== Leaf metabolites of wild-type and transgenic hybrid aspen T89 grown in vitro at increasing PEG6000 concentrations ==

Shoot tips of hybrid aspen (Populus tremula x Populus tremuloides, clone T89) were grown in vitro for one week on medium containing 0 to 2% PEG6000. PEG is a large polymer that lowers the water potential of the medium, so it imposes a drought-like osmotic stress. Besides wild type, the study used independent transgenic lines overexpressing either Arabidopsis galactinol synthase 2 (GolS2), which makes galactinol, the first step toward raffinose-family sugars, or Arabidopsis SRK2C, an SnRK2 protein kinase that acts in ABA and osmotic-stress signalling. Leaf extracts were derivatized and profiled by GC-MS.

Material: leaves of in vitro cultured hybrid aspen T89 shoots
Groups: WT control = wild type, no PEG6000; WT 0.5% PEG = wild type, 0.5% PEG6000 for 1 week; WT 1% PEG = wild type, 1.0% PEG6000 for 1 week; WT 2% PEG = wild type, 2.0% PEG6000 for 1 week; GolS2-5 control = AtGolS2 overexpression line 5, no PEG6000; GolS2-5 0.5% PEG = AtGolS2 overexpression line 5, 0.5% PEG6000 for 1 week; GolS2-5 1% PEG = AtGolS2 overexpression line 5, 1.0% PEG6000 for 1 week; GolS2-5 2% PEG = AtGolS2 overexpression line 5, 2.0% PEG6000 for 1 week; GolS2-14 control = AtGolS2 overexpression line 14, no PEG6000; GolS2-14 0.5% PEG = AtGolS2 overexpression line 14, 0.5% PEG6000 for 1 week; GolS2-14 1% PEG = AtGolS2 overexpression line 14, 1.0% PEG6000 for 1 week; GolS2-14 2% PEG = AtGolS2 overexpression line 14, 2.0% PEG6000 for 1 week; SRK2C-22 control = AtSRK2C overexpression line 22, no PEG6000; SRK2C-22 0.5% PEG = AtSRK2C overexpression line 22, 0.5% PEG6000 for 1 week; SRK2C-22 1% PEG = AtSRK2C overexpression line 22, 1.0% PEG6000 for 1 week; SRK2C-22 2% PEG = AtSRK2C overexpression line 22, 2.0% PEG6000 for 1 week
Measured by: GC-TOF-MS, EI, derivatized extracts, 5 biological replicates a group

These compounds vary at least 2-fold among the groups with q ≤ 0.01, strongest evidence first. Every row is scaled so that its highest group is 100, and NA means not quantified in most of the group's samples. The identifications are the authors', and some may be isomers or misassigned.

molecule	WT control	WT 0.5% PEG	WT 1% PEG	WT 2% PEG	GolS2-5 control	GolS2-5 0.5% PEG	GolS2-5 1% PEG	GolS2-5 2% PEG	GolS2-14 control	GolS2-14 0.5% PEG	GolS2-14 1% PEG	GolS2-14 2% PEG	SRK2C-22 control	SRK2C-22 0.5% PEG	SRK2C-22 1% PEG	SRK2C-22 2% PEG
Galactinol	2	64	74	80	4	99	100	87	10	75	88	96	2	46	58	59
Catechin	4	91	100	90	1	14	57	43	2	25	72	60	5	86	53	66
Heptacosane	3	90	72	82	4	36	79	61	4	64	100	69	6	82	99	88
Tryptophan	10	34	97	93	2	32	74	88	4	16	100	78	8	24	48	60
Glutamine	19	55	100	82	8	37	93	43	19	26	64	48	12	25	60	44
Pipecolic acid	100	8	5	5	5	5	4	6	32	5	5	6	48	3	5	6
Histidine	10	33	100	50	8	26	79	80	10	14	64	26	11	12	71	43
1-Aminocyclopropanecarboxylic acid	13	13	71	99	9	12	100	12	12	16	95	55	20	20	44	53
Glucuronolactone	59	32	18	36	41	40	51	52	70	46	48	64	100	44	40	34
Glucose 6-phosphate	60	96	80	79	41	91	95	100	26	54	66	69	63	82	71	79
Citric acid	13	38	100	91	13	30	91	38	22	27	68	77	31	38	61	35
4-Aminobutyric acid	28	48	77	76	16	42	100	63	22	52	72	75	20	53	73	80
Ribitol	72	52	24	39	100	84	33	37	95	68	16	36	66	65	34	28
Fructose	24	100	69	67	31	86	75	88	17	89	78	81	88	80	68	83
Dihydrouracil	64	56	55	46	44	43	35	34	34	29	27	100	72	76	62	70
Leucine	27	25	92	100	15	44	47	84	33	19	90	51	34	14	53	45
Methionine	82	78	37	45	37	89	66	71	71	49	24	44	100	44	47	80
Asparagine	19	45	74	81	22	59	73	100	31	24	55	45	25	17	61	89
Shikimic acid	59	49	22	33	64	100	29	34	75	53	18	31	80	53	27	26
Glyceric acid	18	67	29	79	29	81	100	93	26	67	41	61	45	94	70	75
Malic acid	39	90	85	100	66	84	98	98	60	74	91	82	54	82	92	86
alpha-Tocopherol	38	51	100	86	11	52	70	74	33	47	84	77	29	43	85	97
Tyrosine	100	30	32	29	57	25	27	26	70	36	23	32	98	25	37	23
Homoserine	28	21	22	43	100	62	25	20	71	49	30	41	61	29	27	38
Glucuronic acid	92	87	73	63	71	78	56	51	100	55	41	67	88	53	57	73
beta-Sitosterol	100	51	47	33	75	65	39	54	69	55	33	39	69	42	42	40
1-Caffeoylquinic acid	100	67	21	26	52	57	68	41	62	58	34	43	43	83	43	28
Chlorogenic acid	100	42	33	35	54	67	47	32	63	76	29	44	72	56	28	45
Arabinose	56	88	89	90	48	100	83	97	46	60	63	87	55	75	93	91
Malonic acid	49	23	29	24	63	78	32	32	77	50	31	31	100	63	29	35
Tryptamine	95	44	49	37	61	57	47	40	78	53	44	87	100	67	56	49
Ribose	37	57	79	83	46	74	78	100	59	39	58	56	46	35	69	89
Fructose 6-phosphate	74	100	75	77	57	91	97	89	46	58	63	65	74	87	72	75
Galactonic acid	49	58	43	78	59	85	43	57	94	59	50	74	100	65	55	87
Aconitic acid	44	29	86	98	27	44	100	47	31	27	84	84	32	43	66	52
Phenylalanine	35	52	57	100	31	99	60	88	51	33	69	85	63	28	52	54
Aspartic acid	59	55	58	81	93	68	97	42	100	60	84	96	63	58	75	79
Threonic acid	55	69	40	70	100	83	62	76	81	82	60	76	87	96	63	60
Phosphoric acid	85	71	44	60	100	82	74	78	98	80	48	61	79	78	70	67
Glycerol	87	74	49	65	100	92	75	62	98	81	62	76	85	79	75	76
Nicotinic acid	42	53	100	59	47	50	64	59	58	46	74	54	44	50	63	48
Glycolic acid	62	53	53	50	68	53	62	57	85	63	61	60	100	70	58	72
Threonic acid-1,4-lactone	60	63	48	63	100	68	57	62	84	68	58	62	64	93	64	62

In every genotype, galactinol stays low without PEG and rises sharply once PEG is added, peaking in the PEG-treated leaves of GolS2 line 5. Catechin, tryptophan, histidine, glutamine and citric acid likewise sit lowest in the untreated groups, while pipecolic acid is highest in untreated wild type. Each transgenic line comes from a single independent transformation event, so differences between lines may partly reflect the individual event rather than the transgene alone.